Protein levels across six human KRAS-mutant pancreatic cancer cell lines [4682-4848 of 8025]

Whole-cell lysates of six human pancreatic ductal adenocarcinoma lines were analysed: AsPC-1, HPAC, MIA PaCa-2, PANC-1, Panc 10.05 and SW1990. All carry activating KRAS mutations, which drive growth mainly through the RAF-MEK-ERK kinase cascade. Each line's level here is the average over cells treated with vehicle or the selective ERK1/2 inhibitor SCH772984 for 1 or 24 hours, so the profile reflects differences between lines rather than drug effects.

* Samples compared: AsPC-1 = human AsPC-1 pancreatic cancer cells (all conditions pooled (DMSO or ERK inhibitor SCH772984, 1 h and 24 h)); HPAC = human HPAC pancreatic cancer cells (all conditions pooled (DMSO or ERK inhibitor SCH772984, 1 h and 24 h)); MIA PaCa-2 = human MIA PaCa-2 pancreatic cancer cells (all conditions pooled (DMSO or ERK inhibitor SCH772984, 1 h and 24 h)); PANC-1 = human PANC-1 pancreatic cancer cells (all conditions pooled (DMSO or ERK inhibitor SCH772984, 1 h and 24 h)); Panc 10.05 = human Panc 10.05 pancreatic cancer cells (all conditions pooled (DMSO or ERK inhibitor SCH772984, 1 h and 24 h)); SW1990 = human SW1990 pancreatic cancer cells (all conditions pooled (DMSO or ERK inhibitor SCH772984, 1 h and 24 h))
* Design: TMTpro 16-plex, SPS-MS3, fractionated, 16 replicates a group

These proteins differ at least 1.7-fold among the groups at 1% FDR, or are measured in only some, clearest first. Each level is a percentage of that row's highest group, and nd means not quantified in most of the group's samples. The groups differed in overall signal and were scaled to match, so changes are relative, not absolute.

| Gene name | Name | AsPC-1 | HPAC | MIA PaCa-2 | PANC-1 | Panc 10.05 | SW1990 |
| --- | --- | --- | --- | --- | --- | --- | --- |
| BUB3 | Mitotic checkpoint protein BUB3 | 21 | 25 | 69 | 24 | 47 | 100 |
| EXOG | Nuclease EXOG, mitochondrial | nd | 16 | 40 | 100 | nd | 15 |
| ID1 | DNA-binding protein inhibitor ID-1 | 34 | 21 | 49 | 100 | 51 | 68 |
| VAPB | Vesicle-associated membrane protein-associated protein B/C | 51 | 59 | 21 | 46 | 55 | 100 |
| TPP1 | Tripeptidyl-peptidase 1 | 100 | 21 | 22 | 73 | 25 | 47 |
| ACOT8 | Acyl-coenzyme A thioesterase 8 | 100 | 73 | 21 | 28 | 26 | 48 |
| PVR | Poliovirus receptor | 29 | 100 | 50 | 21 | 24 | 57 |
| SPAG7 | Sperm-associated antigen 7 | 24 | 39 | 64 | 100 | 21 | 60 |
| TEDC1 | Tubulin epsilon and delta complex protein 1 | 100 | nd | nd | nd | nd | 16 |
| CALR | Calreticulin | 30 | 35 | 21 | 45 | 30 | 100 |
| GM2A | Ganglioside GM2 activator | 51 | 36 | 21 | 100 | 66 | 42 |
| HSCB | Iron-sulfur cluster co-chaperone protein HscB | 38 | 100 | 79 | 21 | 50 | 35 |
| TRUB2 | Pseudouridylate synthase TRUB2, mitochondrial | 30 | 21 | 100 | 70 | 81 | 70 |
| EIF3K | Eukaryotic translation initiation factor 3 subunit K | 71 | 59 | 21 | 100 | 51 | 93 |
| UBR7 | Putative E3 ubiquitin-protein ligase UBR7 | 29 | 21 | 34 | 22 | 63 | 100 |
| DOCK1 | Dedicator of cytokinesis protein 1 | 100 | 92 | 42 | 80 | 21 | 37 |
| RBBP9 | Serine hydrolase RBBP9 | 73 | 100 | 36 | 40 | 67 | 21 |
| NDUFB6 | NADH dehydrogenase [ubiquinone] 1 beta subcomplex subunit 6 | 35 | 79 | 73 | 100 | 21 | 83 |
| SLC25A17 | Peroxisomal membrane protein PMP34 | 39 | 21 | 32 | 27 | 39 | 100 |
| PAK1IP1 | p21-activated protein kinase-interacting protein 1 | 63 | 52 | 70 | 100 | 21 | 30 |
| CHMP3 | Charged multivesicular body protein 3 | 42 | 44 | 80 | 100 | 96 | 21 |
| SP1 | Transcription factor Sp1 | 27 | 54 | 21 | 34 | 28 | 100 |
| RER1 | Protein RER1 | 100 | 41 | 35 | 80 | 23 | 21 |
| PDLIM1 | PDZ and LIM domain protein 1 | 99 | 71 | 21 | 75 | 100 | 74 |
| TRIM21 | E3 ubiquitin-protein ligase TRIM21 | 100 | 31 | 21 | 69 | 85 | 37 |
| IDH1 | Isocitrate dehydrogenase [NADP] cytoplasmic | 100 | 55 | 21 | 50 | 41 | 61 |
| CASP3 | Caspase-3 | 21 | 52 | 52 | 69 | 100 | 60 |
| PRKAG1 | 5'-AMP-activated protein kinase subunit gamma-1 | 100 | 26 | 21 | 64 | 52 | 26 |
| NELFA | Negative elongation factor A | 21 | 42 | 43 | 22 | 100 | 33 |
| BROX | BRO1 domain-containing protein BROX | 51 | 39 | 22 | 36 | 100 | 29 |
| CRK | Adapter molecule crk | 46 | 22 | 100 | 66 | 40 | 52 |
| ABCA3 | Phospholipid-transporting ATPase ABCA3 | nd | 22 | 39 | 100 | 69 | 29 |
| TLE3 | Transducin-like enhancer protein 3 | 54 | 100 | 31 | 49 | 22 | 23 |
| PSAT1 | Phosphoserine aminotransferase | 22 | 43 | 70 | 63 | 100 | nd |
| ZFP36L2 | mRNA decay activator protein ZFP36L2 | 86 | 22 | 23 | 100 | 97 | 22 |
| RPL38 | Large ribosomal subunit protein eL38 | 100 | 49 | 41 | 22 | 25 | 29 |
| PREPL | Prolyl endopeptidase-like | 54 | 22 | 100 | 90 | 44 | 37 |
| EFTUD2 | 116 kDa U5 small nuclear ribonucleoprotein component | 22 | 30 | 40 | 29 | 100 | 25 |
| PDE12 | 2',5'-phosphodiesterase 12 | 82 | 100 | 39 | 23 | 36 | 22 |
| PRCC | Proline-rich protein PRCC | 33 | 44 | 36 | 22 | 100 | 45 |
| NT5DC3 | 5'-nucleotidase domain-containing protein 3 | 63 | 22 | 28 | 31 | 100 | 60 |
| CZIB | CXXC motif containing zinc binding protein | 36 | 40 | 25 | 81 | 22 | 100 |
| FBXL6 | F-box/LRR-repeat protein 6 | 32 | 22 | 54 | nd | 38 | 100 |
| TMX4 | Thioredoxin-related transmembrane protein 4 | 92 | 22 | 100 | 97 | 24 | 24 |
| UBE2V2 | Ubiquitin-conjugating enzyme E2 variant 2 | 74 | 22 | 45 | 56 | 100 | 62 |
| JAG1 | Protein jagged-1 | 41 | 100 | nd | 13 | nd | 62 |
| HAUS7 | HAUS augmin-like complex subunit 7 | 28 | 31 | 100 | 22 | 81 | 80 |
| ATAD2 | ATPase family AAA domain-containing protein 2 | 23 | 100 | 26 | 20 | 89 | 40 |
| RBM4B | RNA-binding protein 4B | 37 | 53 | 100 | 30 | nd | 22 |
| RETSAT | All-trans-retinol 13,14-reductase | 66 | 29 | 43 | 47 | 22 | 100 |
| DRG1 | Developmentally-regulated GTP-binding protein 1 | 73 | 71 | 61 | 43 | 100 | 22 |
| TCEAL1 | Transcription elongation factor A protein-like 1 | 22 | nd | 100 | 33 | nd | 26 |
| M6PR | Cation-dependent mannose-6-phosphate receptor | 22 | 62 | 41 | 73 | 100 | 52 |
| GALK1 | Galactokinase | 100 | 22 | 79 | 71 | 97 | 100 |
| RCCD1 | RCC1 domain-containing protein 1 | 100 | 26 | 57 | 84 | nd | 22 |
| CHCHD6 | MICOS complex subunit MIC25 | 31 | 38 | 47 | 100 | 22 | 60 |
| ARMH3 | Armadillo-like helical domain-containing protein 3 | 31 | 79 | 32 | 100 | 22 | 34 |
| WDR77 | Methylosome protein WDR77 | 22 | 69 | 47 | 60 | 47 | 100 |
| RNF185 | E3 ubiquitin-protein ligase RNF185 | 26 | 51 | 100 | 22 | nd | 30 |
| NME7 | Nucleoside diphosphate kinase homolog 7 | 29 | 28 | 22 | 100 | 71 | 96 |
| NDUFS8 | NADH dehydrogenase [ubiquinone] iron-sulfur protein 8, mitochondrial | 36 | 51 | 44 | 49 | 22 | 100 |
| CACNA1D | Voltage-dependent L-type calcium channel subunit alpha-1D | 100 | 22 | nd | 80 | nd | 31 |
| RNMT | mRNA cap guanine-N(7) methyltransferase | 30 | 22 | 38 | 26 | 100 | 24 |
| HMG20A | High mobility group protein 20A | 73 | 100 | 58 | 64 | 22 | 32 |
| TTC7B | Tetratricopeptide repeat protein 7B | nd | nd | 100 | nd | nd | 17 |
| RTCA | RNA 3'-terminal phosphate cyclase | 74 | 55 | 28 | 27 | 100 | 22 |
| EHHADH | Peroxisomal bifunctional enzyme | 68 | 100 | 45 | 31 | 64 | 22 |
| ELAC2 | Zinc phosphodiesterase ELAC protein 2 | 41 | 34 | 100 | 69 | 22 | 24 |
| NARS2 | Asparaginyl-tRNA synthetase | 78 | 22 | 36 | 100 | 61 | 35 |
| SH3GLB2 | Endophilin-B2 | 59 | 44 | 26 | 31 | 100 | 22 |
| DCAF10 | DDB1- and CUL4-associated factor 10 | nd | 100 | 22 | nd | 33 | nd |
| CARM1 | Histone-arginine methyltransferase CARM1 | 42 | 22 | 72 | 22 | 35 | 100 |
| ARPC4 | Actin-related protein 2/3 complex subunit 4 | 33 | 47 | 45 | 22 | 54 | 100 |
| LARP1B | La-related protein 1B | 22 | 80 | 51 | 75 | nd | 100 |
| THAP11 | THAP domain-containing protein 11 | nd | 22 | 53 | 30 | 94 | 100 |
| MB21D2 | Nucleotidyltransferase MB21D2 | nd | nd | 81 | 32 | 100 | 22 |
| MRPS27 | Small ribosomal subunit protein mS27 | 100 | 35 | 27 | 48 | 22 | 34 |
| POTEE/POTEF | POTE ankyrin domain family member E | 55 | 61 | 100 | 16 | 96 | 24 |
| PBXIP1 | Pre-B-cell leukemia transcription factor-interacting protein 1 | 43 | 90 | 70 | 100 | 27 | 18 |
| DNAJC1 | DnaJ homolog subfamily C member 1 | 45 | 70 | 66 | 100 | 22 | 91 |
| ELMOD2 | ELMO domain-containing protein 2 | 100 | 78 | 60 | 24 | 44 | 22 |
| NRBP1 | Nuclear receptor-binding protein | 22 | 70 | 60 | 42 | 61 | 100 |
| UXT | Protein UXT | 100 | 71 | 54 | 22 | 79 | 43 |
| TRRAP | Transformation/transcription domain-associated protein | 100 | 38 | 34 | 36 | 40 | 22 |
| HUS1 | Checkpoint protein HUS1 | 55 | 28 | 62 | 100 | 94 | 22 |
| ZFYVE21 | Zinc finger FYVE domain-containing protein 21 | 94 | 24 | 43 | 52 | 22 | 100 |
| NEK7 | Serine/threonine-protein kinase Nek7 | 88 | 69 | 25 | 22 | 100 | 28 |
| NDUFA4 | Cytochrome c oxidase subunit NDUFA4 | 100 | 72 | 65 | 44 | 22 | 68 |
| NSL1 | Kinetochore-associated protein NSL1 homolog | 39 | 22 | 62 | 47 | 100 | 24 |
| DPM1 | Dolichol-phosphate mannosyltransferase subunit 1 | 55 | 64 | 40 | 22 | 100 | 41 |
| GID4 | Glucose-induced degradation protein 4 homolog | nd | nd | 100 | 21 | nd | nd |
| KIAA1217 | Sickle tail protein homolog | 100 | 63 | 46 | 68 | 22 | 94 |
| COQ8B | Atypical kinase COQ8B, mitochondrial | 61 | 23 | 100 | 22 | 57 | 47 |
| MAD2L1 | Mitotic spindle assembly checkpoint protein MAD2A | 66 | 40 | 62 | 22 | 100 | 34 |
| IDI1 | Isopentenyl-diphosphate Delta-isomerase 1 | 32 | 100 | 27 | 24 | 55 | 22 |
| POLR1A | DNA-directed RNA polymerase I subunit RPA1 | 23 | 27 | 31 | 100 | 22 | 24 |
| CFAP20 | Cilia- and flagella-associated protein 20 | 30 | 49 | 81 | 22 | 67 | 100 |
| OSBPL2 | Oxysterol-binding protein-related protein 2 | 31 | 39 | 36 | 22 | 47 | 100 |
| ITPA | Inosine triphosphate pyrophosphatase | 100 | 43 | 44 | 65 | 22 | 35 |
| METTL1 | tRNA (guanine-N(7)-)-methyltransferase | 23 | 37 | 31 | 94 | 100 | 22 |
| PIK3R4 | Phosphoinositide 3-kinase regulatory subunit 4 | 30 | 22 | 67 | 47 | 100 | 23 |
| NANP | N-acylneuraminate-9-phosphatase | 64 | 100 | 25 | 22 | 27 | 79 |
| CACTIN | Splicing factor Cactin | 22 | 57 | 100 | 54 | 25 | 50 |
| RIC8B | Chaperone Ric-8B | 100 | nd | 20 | 27 | nd | 56 |
| PEX14 | Peroxisomal membrane protein PEX14 | 78 | 74 | 100 | 82 | 93 | 22 |
| TNFAIP2 | Tumor necrosis factor alpha-induced protein 2 | 89 | 80 | 22 | 40 | 52 | 100 |
| TRMT5 | tRNA (guanine(37)-N(1))-methyltransferase | 22 | 40 | 100 | 33 | 37 | 24 |
| ZFPL1 | Zinc finger protein-like 1 | 81 | 46 | 22 | 100 | 46 | 61 |
| STRN | Striatin | 100 | 48 | 31 | 59 | 22 | 45 |
| MED26 | Mediator of RNA polymerase II transcription subunit 26 | nd | nd | 100 | 22 | 54 | 89 |
| RFC5 | Replication factor C subunit 5 | 36 | 45 | 32 | 22 | 100 | 22 |
| BACC1 | BPTF-associated chromatin complex component 1 | 22 | 23 | 100 | 72 | 62 | 39 |
| LEMD3 | Inner nuclear membrane protein Man1 | 82 | 100 | 22 | 38 | 65 | 30 |
| MON2 | Protein MON2 homolog | 22 | 80 | 42 | 53 | 100 | 44 |
| DECR1 | 2,4-dienoyl-CoA reductase [(3E)-enoyl-CoA-producing], mitochondrial | 100 | 83 | 22 | 42 | 60 | 51 |
| KCT2 | Keratinocyte-associated transmembrane protein 2 | 31 | 100 | 22 | 47 | 33 | 33 |
| TNIP1 | TNFAIP3-interacting protein 1 | 22 | 61 | 28 | nd | 100 | 49 |
| PPT1 | Palmitoyl-protein thioesterase 1 | 39 | 61 | 100 | 84 | 22 | 78 |
| MTIF3 | Translation initiation factor IF-3, mitochondrial | 67 | 33 | 53 | 41 | 22 | 100 |
| RAP1A | Ras-related protein Rap-1A | 54 | 27 | 22 | 29 | 41 | 100 |
| KLC1 | Kinesin light chain 1 | 55 | 48 | 49 | 48 | 22 | 100 |
| MORF4L2 | Mortality factor 4-like protein 2 | 100 | 65 | 31 | 41 | 25 | 22 |
| MED6 | Mediator of RNA polymerase II transcription subunit 6 | 28 | 23 | 32 | 100 | 22 | 42 |
| GNAI2 | Guanine nucleotide-binding protein G(i) subunit alpha-2 | 49 | 51 | 22 | 32 | 36 | 100 |
| MRPL4 | Large ribosomal subunit protein uL4m | 33 | 86 | 100 | 22 | 93 | 87 |
| CDC123 | Translation initiation factor eIF2 assembly protein | 64 | 42 | 88 | 40 | 22 | 100 |
| TMEM50B | Transmembrane protein 50B | 100 | 22 | 69 | 74 | nd | 85 |
| ALG13 | UDP-N-acetylglucosamine transferase subunit ALG13 | 68 | 22 | 53 | 71 | 22 | 100 |
| UTP3 | Something about silencing protein 10 | 43 | 100 | 95 | 64 | 22 | 41 |
| PIK3C3 | Phosphatidylinositol 3-kinase catalytic subunit type 3 | 69 | 65 | 100 | 39 | 66 | 22 |
| CHLSN | Protein cholesin | 100 | 41 | 58 | 90 | 22 | 33 |
| MCUB | Calcium uniporter regulatory subunit MCUb, mitochondrial | 93 | 60 | 53 | 22 | 100 | 51 |
| SSR1 | Translocon-associated protein subunit alpha | 88 | 44 | 42 | 22 | 25 | 100 |
| PINX1 | PIN2/TERF1-interacting telomerase inhibitor 1 | 78 | 34 | 100 | 52 | 22 | 70 |
| MYH9 | Myosin-9 | 40 | 100 | 22 | 52 | 54 | 86 |
| MAD2L2 | Mitotic spindle assembly checkpoint protein MAD2B | 79 | 100 | 53 | 22 | 24 | nd |
| ERICH1 | Glutamate-rich protein 1 | 100 | nd | 22 | nd | nd | 29 |
| SLMAP | Sarcolemmal membrane-associated protein | 83 | 100 | 22 | 44 | 72 | 51 |
| OSBPL11 | Oxysterol-binding protein-related protein 11 | 22 | 48 | 70 | 100 | 85 | 47 |
| FMNL2 | Formin-like protein 2 | 71 | 31 | 100 | 41 | 22 | 94 |
| ORC1 | Origin recognition complex subunit 1 | 40 | 22 | 26 | 100 | 73 | 36 |
| LIX1L | LIX1-like protein | 30 | nd | 100 | 26 | nd | 22 |
| MALSU1 | Mitochondrial assembly of ribosomal large subunit protein 1 | 100 | 22 | 42 | 64 | nd | 34 |
| PDZD11 | PDZ domain-containing protein 11 | 55 | 100 | 77 | 31 | 25 | 22 |
| ARFIP1 | Arfaptin-1 | 68 | 100 | 46 | 31 | 43 | 22 |
| CHCHD7 | Coiled-coil-helix-coiled-coil-helix domain-containing protein 7 | 72 | nd | 22 | 74 | 100 | 44 |
| AP5M1 | AP-5 complex subunit mu-1 | 22 | 42 | nd | 68 | 100 | 34 |
| TBC1D4 | TBC1 domain family member 4 | 100 | 33 | 22 | 22 | 48 | 59 |
| NUDC | Nuclear migration protein nudC | 31 | 29 | 37 | 90 | 22 | 100 |
| EMP3 | Epithelial membrane protein 3 | 22 | nd | 22 | 26 | nd | 100 |
| FANCD2 | Fanconi anemia group D2 protein | 22 | 100 | 69 | 62 | 47 | 44 |
| RRP36 | Ribosomal RNA processing protein 36 homolog | 22 | 28 | 100 | 84 | 36 | 59 |
| NCOA2 | Nuclear receptor coactivator 2 | 88 | 66 | 22 | 42 | 100 | 32 |
| FGFBP1 | Fibroblast growth factor-binding protein 1 | 13 | 82 | nd | nd | 30 | 100 |
| ANKRD11 | Ankyrin repeat domain-containing protein 11 | 85 | 22 | 63 | 96 | nd | 100 |
| VSNL1 | Visinin-like protein 1 | nd | nd | 21 | 59 | nd | 100 |
| STK32C | Serine/threonine-protein kinase 32C | 100 | nd | 22 | 34 | nd | 64 |
| CMTR1 | Cap-specific mRNA (nucleoside-2'-O-)-methyltransferase 1 | 67 | 22 | 100 | 67 | 84 | 73 |
| ANKRD46 | Ankyrin repeat domain-containing protein 46 | nd | 22 | 36 | 27 | nd | 100 |
| RNF114 | E3 ubiquitin-protein ligase RNF114 | 46 | 22 | 43 | 65 | 67 | 100 |
| BCCIP | BRCA2 and CDKN1A-interacting protein | 22 | 80 | 66 | 100 | 61 | 30 |
| CC2D1B | Coiled-coil and C2 domain-containing protein 1B | 100 | 50 | 63 | 97 | 22 | 22 |
| SMARCC1 | SWI/SNF complex subunit SMARCC1 | 22 | 68 | 27 | 100 | 65 | 59 |
| MTERF1 | Transcription termination factor 1, mitochondrial | 76 | nd | nd | 100 | nd | 22 |
| CHAC2 | Glutathione-specific gamma-glutamylcyclotransferase 2 | 100 | 31 | 76 | 22 | 47 | 25 |
| UBFD1 | Ubiquitin domain-containing protein UBFD1 | 45 | 22 | 46 | 92 | 71 | 100 |
| GLO1 | Lactoylglutathione lyase | 22 | 57 | 84 | 54 | 67 | 100 |